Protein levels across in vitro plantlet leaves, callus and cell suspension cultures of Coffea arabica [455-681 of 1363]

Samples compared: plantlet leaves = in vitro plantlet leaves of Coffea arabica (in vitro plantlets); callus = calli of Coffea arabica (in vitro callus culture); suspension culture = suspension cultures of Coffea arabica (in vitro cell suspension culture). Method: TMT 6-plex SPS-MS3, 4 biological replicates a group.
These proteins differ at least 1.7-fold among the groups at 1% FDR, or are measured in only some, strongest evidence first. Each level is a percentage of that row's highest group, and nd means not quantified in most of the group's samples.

CDP18933 (Aldehyde dehydrogenase 1): plantlet leaves = 100, callus = 40, suspension culture = 32; CDP04065 (Peroxidase 4): plantlet leaves = 27, callus = 100, suspension culture = 26; CDP06142: plantlet leaves = 100, callus = 36, suspension culture = 35; CDP07798 (Ferredoxin-thioredoxin reductase, variable chain): plantlet leaves = 100, callus = 30, suspension culture = 13; CDO99907: plantlet leaves = 25, callus = 100, suspension culture = 69; CDP19204 (Magnesium-chelatase subunit ChlH, chloroplastic): plantlet leaves = 100, callus = 24, suspension culture = 11; CDP16793: plantlet leaves = 100, callus = 37, suspension culture = 21; CDP06904 (Uncharacterized protein At2g27730, mitochondrial): plantlet leaves = 31, callus = 53, suspension culture = 100; CDP18539 (Plastid lipid-associated protein 3, chloroplastic): plantlet leaves = 100, callus = 54, suspension culture = 30; CDP01487 (Haloacid dehalogenase-like hydrolase domain-containing protein At4g39970): plantlet leaves = 100, callus = 36, suspension culture = 26; CDP09079 (Laccase-3): plantlet leaves = 9, callus = 100, suspension culture = 48.
CDO98310: plantlet leaves = 100, callus = 33, suspension culture = 31; CDP07496 (Eugenol synthase 1): plantlet leaves = 100, callus = 54, suspension culture = 26; CDP12237 (Probable inactive purple acid phosphatase 27): plantlet leaves = 29, callus = 100, suspension culture = 49; CDP19301 (Phenylacetaldehyde reductase): plantlet leaves = 15, callus = 89, suspension culture = 100; CDP03530: plantlet leaves = 100, callus = 52, suspension culture = 28; CDP00574: plantlet leaves = 100, callus = 33, suspension culture = 17; CDP09904 (Elongation factor G-1, chloroplastic): plantlet leaves = 100, callus = 36, suspension culture = 26; CDP12591 (Berberine bridge enzyme-like 21): plantlet leaves = 38, callus = 100, suspension culture = 27; CDP06507: plantlet leaves = 100, callus = 40, suspension culture = 29; CDP07840: plantlet leaves = 36, callus = 100, suspension culture = 33; CDP14135 (Zeatin O-glucosyltransferase): plantlet leaves = 30, callus = 89, suspension culture = 100.
CDO99212 (Deacetoxyvindoline 4-hydroxylase): plantlet leaves = 21, callus = 73, suspension culture = 100; CDO99844 (Pyruvate kinase 1, cytosolic): plantlet leaves = 35, callus = 100, suspension culture = 84; CDP02496: plantlet leaves = 100, callus = 31, suspension culture = 24; CDP10289 (Probable aldo-keto reductase 2): plantlet leaves = 16, callus = 73, suspension culture = 100; CDP16024 (7-deoxyloganetic acid glucosyltransferase): plantlet leaves = 13, callus = 83, suspension culture = 100; CDP09237 (Gamma-interferon-responsive lysosomal thiol protein): plantlet leaves = 100, callus = 34, suspension culture = 25; CDP15947 (Peroxidase 4): plantlet leaves = 100, callus = 31, suspension culture = 14; CDP16812 (Red chlorophyll catabolite reductase, chloroplastic): plantlet leaves = 100, callus = 55, suspension culture = 21; CDO99108 (1,2-dihydroxy-3-keto-5-methylthiopentene dioxygenase 2): plantlet leaves = 36, callus = 76, suspension culture = 100; CDP15888 (Trans-resveratrol di-O-methyltransferase): plantlet leaves = 100, callus = 28, suspension culture = 20; CDP08801 (Probable glycerol-3-phosphate acyltransferase 8): plantlet leaves = 41, callus = 33, suspension culture = 100.
CDP14907 (Germin-like protein 3-6): plantlet leaves = 7, callus = 83, suspension culture = 100; CDP05164 (BAHD acyltransferase DCR): plantlet leaves = 100, callus = 25, suspension culture = 42; CDP07338: plantlet leaves = 100, callus = 28, suspension culture = 16; CDO97336: plantlet leaves = 100, callus = 36, suspension culture = 29; CDP03683 (Probable histone H2A variant 1): plantlet leaves = 100, callus = 23, suspension culture = 21; CDO99300 (Disease resistance RPP8-like protein 3): plantlet leaves = 21, callus = 100, suspension culture = 58; CDP15378 (1,4-alpha-glucan-branching enzyme 1, chloroplastic/amyloplastic): plantlet leaves = 100, callus = 37, suspension culture = 30; CDP03574 (Probable histone H2AXa): plantlet leaves = 100, callus = 21, suspension culture = 31; CDP09836 (PGR5-like protein 1A, chloroplastic): plantlet leaves = 100, callus = 11, suspension culture = 7; CDP09461 (DnaJ protein homolog): plantlet leaves = 36, callus = 49, suspension culture = 100; CDP07263 (Protein PLASTID MOVEMENT IMPAIRED 1): plantlet leaves = 100, callus = 40, suspension culture = 19.
CDO97792 (Alanine aminotransferase 2, mitochondrial): plantlet leaves = 28, callus = 54, suspension culture = 100; CDP10756 (Premnaspirodiene oxygenase): plantlet leaves = 32, callus = 52, suspension culture = 100; CDP13862 (Superoxide dismutase): plantlet leaves = 100, callus = 26, suspension culture = 14; CDP01803: plantlet leaves = 100, callus = 34, suspension culture = 39; CDP13378: plantlet leaves = 100, callus = 37, suspension culture = 30; CDP09987: plantlet leaves = 35, callus = 100, suspension culture = 64; CDO98316: plantlet leaves = 100, callus = 36, suspension culture = 33; CDP00611 (Alpha-xylosidase 1): plantlet leaves = 48, callus = 100, suspension culture = 34; P08216 (Malate synthase, glyoxysomal) from Cucumis sativus: plantlet leaves = 28, callus = 100, suspension culture = 93; CDP20358 (Probable aldo-keto reductase 2): plantlet leaves = 37, callus = 83, suspension culture = 100; CDP01938 (Cytochrome P450 84A4): plantlet leaves = 32, callus = 100, suspension culture = 87.
CDP14027: plantlet leaves = 37, callus = 100, suspension culture = 92; CDP00743: plantlet leaves = 100, callus = 46, suspension culture = 30; CDP10104 (Polygalacturonase inhibitor): plantlet leaves = 34, callus = 100, suspension culture = 33; CDO98174 (Protein AUXIN RESPONSE 4): plantlet leaves = 100, callus = 25, suspension culture = 20; CDP19815: plantlet leaves = 37, callus = 61, suspension culture = 100; CDP03213 (IAA-amino acid hydrolase ILR1-like 1): plantlet leaves = 25, callus = 53, suspension culture = 100; CDO99002 (Stem-specific protein TSJT1): plantlet leaves = 56, callus = 100, suspension culture = 35; CDP15353 (Enolase): plantlet leaves = 38, callus = 100, suspension culture = 99; CDP06648 (Probable histone H2B.1): plantlet leaves = 100, callus = 37, suspension culture = 28; CDP09749: plantlet leaves = 32, callus = 50, suspension culture = 100; CDP00974 (Tubulin alpha chain): plantlet leaves = 100, callus = 63, suspension culture = 20.
CDP07738 (60S ribosomal protein L31): plantlet leaves = 37, callus = 52, suspension culture = 100; CDP19907 (Anthocyanidin reductase ((2S)-flavan-3-ol-forming)): plantlet leaves = 100, callus = 51, suspension culture = 26; CDP06763: plantlet leaves = 36, callus = 44, suspension culture = 100; CDO97383 (Fructose-1,6-bisphosphatase, chloroplastic): plantlet leaves = 100, callus = 45, suspension culture = 32; CDP08090 (2-alkenal reductase (NADP(+)-dependent)): plantlet leaves = 16, callus = 37, suspension culture = 100; CDP10586 (33 kDa ribonucleoprotein, chloroplastic): plantlet leaves = 100, callus = 38, suspension culture = 23; CDP21311 (Triacylglycerol lipase OBL1): plantlet leaves = 22, callus = 100, suspension culture = 94; CDP13781: plantlet leaves = 100, callus = 36, suspension culture = 26; CDP06424: plantlet leaves = 100, callus = 34, suspension culture = 26; CDP03301 (Bark storage protein A): plantlet leaves = 6, callus = 100, suspension culture = 32; CDP02570 (Subtilisin-like protease SBT1.7): plantlet leaves = 94, callus = 100, suspension culture = 32.
CDP03312 (Peroxisomal fatty acid beta-oxidation multifunctional protein AIM1): plantlet leaves = 34, callus = 52, suspension culture = 100; CDO98669: plantlet leaves = 22, callus = 100, suspension culture = 92; CDP14299 (Tubulin alpha-5 chain): plantlet leaves = 100, callus = 41, suspension culture = 28; CDO98455 (Protein ASPARTIC PROTEASE IN GUARD CELL 1): plantlet leaves = 100, callus = 28, suspension culture = 13; CDP12300 (Malate dehydrogenase, chloroplastic): plantlet leaves = 36, callus = 100, suspension culture = 93; CDO97351 (Fatty acid amide hydrolase): plantlet leaves = 38, callus = 88, suspension culture = 100; CDP01521: plantlet leaves = 100, callus = 49, suspension culture = 25; CDP08704 (Hydroquinone glucosyltransferase): plantlet leaves = 100, callus = 38, suspension culture = 26; CDP08560: plantlet leaves = 100, callus = 44, suspension culture = 25; CDP07527 (Glucose-6-phosphate isomerase, cytosolic 1): plantlet leaves = 31, callus = 97, suspension culture = 100; CDP15892 (Acyl-coenzyme A oxidase 3, peroxisomal): plantlet leaves = 35, callus = 53, suspension culture = 100.
CDP05278 (Alpha-L-fucosidase 1): plantlet leaves = 100, callus = 29, suspension culture = 17; CDP05567 (Probable L-gulonolactone oxidase 6): plantlet leaves = 22, callus = 100, suspension culture = 70; CDP06976 (2-carboxy-D-arabinitol-1-phosphatase): plantlet leaves = 100, callus = 25, suspension culture = 13; CDP11412 (Abscisic stress-ripening protein 2): plantlet leaves = 100, callus = 30, suspension culture = 34; CDO99391: plantlet leaves = 100, callus = 52, suspension culture = 34; CDP18853 (Protein TIC 55, chloroplastic): plantlet leaves = 100, callus = 30, suspension culture = 19; CDO99410 (3-ketoacyl-CoA thiolase 2, peroxisomal): plantlet leaves = 39, callus = 44, suspension culture = 100; CDP15410: plantlet leaves = 30, callus = 100, suspension culture = 54; CDP13218: plantlet leaves = 38, callus = 42, suspension culture = 100; CDP13375 (Glucose-6-phosphate 1-dehydrogenase, chloroplastic): plantlet leaves = 34, callus = 68, suspension culture = 100; CDP05319: plantlet leaves = 100, callus = 36, suspension culture = 24.
CDO97622 (Stromal 70 kDa heat shock-related protein, chloroplastic): plantlet leaves = 100, callus = 32, suspension culture = 35; CDP13257: plantlet leaves = 100, callus = 28, suspension culture = 21; CDO98879 (Probable aspartic proteinase GIP2): plantlet leaves = 39, callus = 100, suspension culture = 55; CDP11493 (Aspartyl protease AED3): plantlet leaves = 100, callus = 98, suspension culture = 25; CDP11390 (Fructose-1,6-bisphosphatase, cytosolic): plantlet leaves = 100, callus = 41, suspension culture = 39; CDP04106 (Ycf3-interacting protein 1, chloroplastic): plantlet leaves = 100, callus = 50, suspension culture = 26; CDP06122 (Translation initiation factor IF-2, chloroplastic): plantlet leaves = 100, callus = 45, suspension culture = 26; CDP21564 (Aquaporin PIP2-7): plantlet leaves = 100, callus = 43, suspension culture = 14; CDP13870 (Cytochrome P450 714A1): plantlet leaves = 22, callus = 65, suspension culture = 100; CDP10249 (Nucleoid-associated protein At2g24020, chloroplastic): plantlet leaves = 100, callus = 38, suspension culture = 28; CDP06146 (Subtilisin-like protease SBT5.3): plantlet leaves = 32, callus = 100, suspension culture = 43.
CDP04188: plantlet leaves = 100, callus = 27, suspension culture = 15; CDP20020 (Rhodanese-like domain-containing protein 9, chloroplastic): plantlet leaves = 100, callus = 34, suspension culture = 14; CDP09035 (Heat shock 70 kDa protein 1): plantlet leaves = 37, callus = 61, suspension culture = 100; CDP07855 (UDP-glycosyltransferase 73C3): plantlet leaves = 18, callus = 88, suspension culture = 100; CDO97277: plantlet leaves = 100, callus = 35, suspension culture = 20; CDP20730 (Protein ASPARTIC PROTEASE IN GUARD CELL 1): plantlet leaves = 100, callus = 39, suspension culture = 29; CDP17189: plantlet leaves = 36, callus = 100, suspension culture = 74; CDP04455 (Plastid-lipid-associated protein, chloroplastic): plantlet leaves = 100, callus = 56, suspension culture = 32; CDP00701 (Fructose-bisphosphate aldolase 3, chloroplastic): plantlet leaves = 29, callus = 89, suspension culture = 100; CDP09755: plantlet leaves = 16, callus = 70, suspension culture = 100; CDP05378 (ATP-dependent 6-phosphofructokinase 3): plantlet leaves = 100, callus = 37, suspension culture = 36.
CDO99610: plantlet leaves = 10, callus = 86, suspension culture = 100; CDO97682: plantlet leaves = 100, callus = 34, suspension culture = 21; CDP09579 (Enoyl-CoA delta isomerase 3): plantlet leaves = 19, callus = 28, suspension culture = 100; CDP04933 (26S proteasome regulatory subunit 6A homolog): plantlet leaves = 33, callus = 53, suspension culture = 100; CDP07342 (Thioredoxin-like protein CDSP32, chloroplastic): plantlet leaves = 100, callus = 25, suspension culture = 21; CDP15126: plantlet leaves = 100, callus = 63, suspension culture = 32; CDO99239 (Probable voltage-gated potassium channel subunit beta): plantlet leaves = 100, callus = 28, suspension culture = 21; CDP06849 (Beta-xylosidase/alpha-L-arabinofuranosidase 2): plantlet leaves = 52, callus = 100, suspension culture = 29; CDP07461: plantlet leaves = 100, callus = 47, suspension culture = 19; CDP16139 (BURP domain-containing protein 3): plantlet leaves = 37, callus = 64, suspension culture = 100; CDP17235 (Importin subunit alpha-2): plantlet leaves = 36, callus = 55, suspension culture = 100.
rbcL (Ribulose bisphosphate carboxylase large chain) from Lolium perenne: plantlet leaves = 100, callus = 31, suspension culture = 29; CDO98788 (Beta-D-xylosidase 1): plantlet leaves = 46, callus = 100, suspension culture = 24; CDP19307 (Phenylacetaldehyde reductase): plantlet leaves = 20, callus = 57, suspension culture = 100; CDP01089 (Protein PHOSPHATE-INDUCED 1): plantlet leaves = 32, callus = 100, suspension culture = 95; CDP17307: plantlet leaves = 100, callus = 67, suspension culture = 36; CDP05480 (Probable glucan 1,3-alpha-glucosidase): plantlet leaves = 30, callus = 60, suspension culture = 100; CDP18827: plantlet leaves = 100, callus = 20, suspension culture = 13; CDP05326: plantlet leaves = 41, callus = 95, suspension culture = 100; P31082 (Stromal 70 kDa heat shock-related protein, chloroplastic) from Cucurbita maxima: plantlet leaves = 100, callus = 35, suspension culture = 27; CDP06650: plantlet leaves = 33, callus = 95, suspension culture = 100; CDP02505: plantlet leaves = 24, callus = 100, suspension culture = 62.
CDO96949 (Triosephosphate isomerase, chloroplastic): plantlet leaves = 100, callus = 56, suspension culture = 40; CDP21112: plantlet leaves = 100, callus = 40, suspension culture = 43; CDO96936 (Glycine-rich protein 2): plantlet leaves = 30, callus = 63, suspension culture = 100; CDP03012 (Monothiol glutaredoxin-S6): plantlet leaves = 40, callus = 49, suspension culture = 100; CDP10278: plantlet leaves = 100, callus = 45, suspension culture = 25; CDO98285 (Calnexin homolog): plantlet leaves = 41, callus = 75, suspension culture = 100; CDP18583 (RuBisCO large subunit-binding protein subunit beta, chloroplastic): plantlet leaves = 100, callus = 35, suspension culture = 31; CDP18237 (Dihydrolipoyl dehydrogenase 1, chloroplastic): plantlet leaves = 34, callus = 59, suspension culture = 100; CDO97058 (Glucan endo-1,3-beta-D-glucosidase): plantlet leaves = 30, callus = 100, suspension culture = 26; CDP01424: plantlet leaves = 28, callus = 62, suspension culture = 100; CDP00580: plantlet leaves = 33, callus = 100, suspension culture = 91.
CDP11110 (Probable ribose-5-phosphate isomerase 3, chloroplastic): plantlet leaves = 100, callus = 28, suspension culture = 16; CDP13244 (Alpha-galactosidase): plantlet leaves = 100, callus = 94, suspension culture = 29; psaA (Photosystem I P700 chlorophyll a apoprotein A1) from Liriodendron tulipifera: plantlet leaves = 100, callus = 57, suspension culture = 30; CDP07587 (Allene oxide synthase 2, chloroplastic): plantlet leaves = 42, callus = 100, suspension culture = 84; CDP04123: plantlet leaves = 100, callus = 62, suspension culture = 41; CDP02978 (3-oxoacyl-[acyl-carrier-protein] synthase 3 B, chloroplastic): plantlet leaves = 40, callus = 62, suspension culture = 100; CDO98831: plantlet leaves = 28, callus = 51, suspension culture = 100; CDP12690 (Rhodanese-like domain-containing protein 11, chloroplastic): plantlet leaves = 100, callus = 43, suspension culture = 37; CDO98114: plantlet leaves = 40, callus = 98, suspension culture = 100; CDO97586 (Ubiquitin-like domain-containing CTD phosphatase): plantlet leaves = 40, callus = 71, suspension culture = 100; CDP08010 (Glutathione S-transferase U7): plantlet leaves = 42, callus = 63, suspension culture = 100.
CDP08794 (L-3-cyanoalanine synthase 1, mitochondrial): plantlet leaves = 100, callus = 43, suspension culture = 31; CDP03757 (Uncharacterized protein At1g03900): plantlet leaves = 33, callus = 61, suspension culture = 100; CDO99537: plantlet leaves = 23, callus = 84, suspension culture = 100; CDP13918 (Alpha-galactosidase 3): plantlet leaves = 100, callus = 77, suspension culture = 34; CDP04901 (40S ribosomal protein S28): plantlet leaves = 38, callus = 52, suspension culture = 100; CDO97371 (Methylmalonate-semialdehyde dehydrogenase [acylating], mitochondrial): plantlet leaves = 39, callus = 60, suspension culture = 100; CDP06686: plantlet leaves = 31, callus = 43, suspension culture = 100; CDP04453 (Pyrophosphate--fructose 6-phosphate 1-phosphotransferase subunit beta 2): plantlet leaves = 41, callus = 93, suspension culture = 100; CDP05870 (Peptidyl-prolyl cis-trans isomerase CYP37, chloroplastic): plantlet leaves = 100, callus = 34, suspension culture = 17; CDP00037 (60S ribosomal protein L23A): plantlet leaves = 42, callus = 54, suspension culture = 100; CDP18230: plantlet leaves = 42, callus = 60, suspension culture = 100.
CDP09752 (Glutathione S-transferase T1): plantlet leaves = 40, callus = 78, suspension culture = 100; CDP18382 (Superoxide dismutase): plantlet leaves = 33, callus = 100, suspension culture = 95; CDP01743: plantlet leaves = 100, callus = 38, suspension culture = 83; CDP05219 (Membrane steroid-binding protein 2): plantlet leaves = 42, callus = 63, suspension culture = 100; CDP18868: plantlet leaves = 46, callus = 100, suspension culture = 32; CDP21422 (Probable pectinesterase/pectinesterase inhibitor 7): plantlet leaves = 32, callus = 79, suspension culture = 100; CDP02089: plantlet leaves = 100, callus = 41, suspension culture = 34; CDP10426: plantlet leaves = 100, callus = 40, suspension culture = 37; CDP21374: plantlet leaves = 100, callus = 32, suspension culture = 20; CDP11952: plantlet leaves = 52, callus = 42, suspension culture = 100; CDP19038: plantlet leaves = 14, callus = 66, suspension culture = 100.
CDP02057: plantlet leaves = 40, callus = 52, suspension culture = 100; PFP-ALPHA (Pyrophosphate--fructose 6-phosphate 1-phosphotransferase subunit alpha) from Solanum tuberosum: plantlet leaves = 29, callus = 100, suspension culture = 59; CDP10287 (Probable aldo-keto reductase 2): plantlet leaves = 32, callus = 89, suspension culture = 100; CDO97972 (Clavaminate synthase-like protein At3g21360): plantlet leaves = 100, callus = 37, suspension culture = 42; CDP03044 (Pectinesterase inhibitor 7): plantlet leaves = 23, callus = 98, suspension culture = 100; CDP06028: plantlet leaves = 41, callus = 56, suspension culture = 100; CDP17279 (L-type lectin-domain containing receptor kinase IV.2): plantlet leaves = 100, callus = 51, suspension culture = 37; CDO97900 (Glyoxylate/succinic semialdehyde reductase 2, chloroplastic): plantlet leaves = 100, callus = 46, suspension culture = 24; CDP03681 (2-methyl-6-phytyl-1,4-hydroquinone methyltransferase, chloroplastic): plantlet leaves = 100, callus = 34, suspension culture = 21; CDP15911 (Protein trichome birefringence-like 39): plantlet leaves = 100, callus = 78, suspension culture = 38; CDP18988 (Cytochrome b-c1 complex subunit Rieske-2, mitochondrial): plantlet leaves = 42, callus = 89, suspension culture = 100.
CDP15399 (Purple acid phosphatase 22): plantlet leaves = 100, callus = 58, suspension culture = 26; CDP04109 (Plasma membrane-associated cation-binding protein 1): plantlet leaves = 100, callus = 71, suspension culture = 30; CDP07515: plantlet leaves = 100, callus = 37, suspension culture = 25; CDP17749 (Glutamate--tRNA ligase, cytoplasmic): plantlet leaves = 37, callus = 100, suspension culture = 71; Q43299 (Phosphoenolpyruvate carboxylase) from Amaranthus hypochondriacus: plantlet leaves = 36, callus = 100, suspension culture = 63; CDP17505 (Enoyl-[acyl-carrier-protein] reductase): plantlet leaves = 100, callus = 50, suspension culture = 37; CDP12195 (Luminal-binding protein 5): plantlet leaves = 44, callus = 57, suspension culture = 100; CDO98140: plantlet leaves = 22, callus = 82, suspension culture = 100; CDO97659: plantlet leaves = 100, callus = 56, suspension culture = 39; CDP01360 (Sterol carrier protein 2): plantlet leaves = 37, callus = 38, suspension culture = 100; CDP00396: plantlet leaves = 100, callus = 40, suspension culture = 27.
CDP18990: plantlet leaves = 40, callus = 100, suspension culture = 95; CDO99714 (Probable dolichyl-diphosphooligosaccharide--protein glycosyltransferase subunit 3B): plantlet leaves = 38, callus = 62, suspension culture = 100; CDP04718 (Alcohol dehydrogenase 1): plantlet leaves = 18, callus = 100, suspension culture = 92; CDP14521: plantlet leaves = 100, callus = 31, suspension culture = 25; CDP15435 (Signal recognition particle 54 kDa protein, chloroplastic): plantlet leaves = 100, callus = 39, suspension culture = 27; CDO98761 (ATP-citrate synthase beta chain protein 2): plantlet leaves = 100, callus = 41, suspension culture = 44; CDO99115 (Stem-specific protein TSJT1): plantlet leaves = 25, callus = 61, suspension culture = 100; CDO97662 (Methionine S-methyltransferase): plantlet leaves = 35, callus = 63, suspension culture = 100; CDP05639 (ABC transporter C family member 2): plantlet leaves = 34, callus = 76, suspension culture = 100; CDP00162 (Carbonic anhydrase, chloroplastic): plantlet leaves = 100, callus = 39, suspension culture = 69; CDP17016 (Nitrogen regulatory protein P-II homolog): plantlet leaves = 100, callus = 54, suspension culture = 40.
CDP18650 (Calcium-dependent protein kinase 32): plantlet leaves = 80, callus = 100, suspension culture = 40; CDP03756 (Dolichyl-diphosphooligosaccharide--protein glycosyltransferase subunit 2): plantlet leaves = 44, callus = 57, suspension culture = 100; CDO96950 (Triosephosphate isomerase, chloroplastic): plantlet leaves = 100, callus = 53, suspension culture = 39; CDP18648 (Probable galactinol--sucrose galactosyltransferase 2): plantlet leaves = 100, callus = 44, suspension culture = 33; CDP19062 (60S ribosomal protein L13-1): plantlet leaves = 44, callus = 57, suspension culture = 100; CDP21402 (Elongation factor Tu, chloroplastic): plantlet leaves = 100, callus = 17, suspension culture = 10; CDP15242 (Protein SUPPRESSOR OF QUENCHING 1, chloroplastic): plantlet leaves = 100, callus = 38, suspension culture = 23.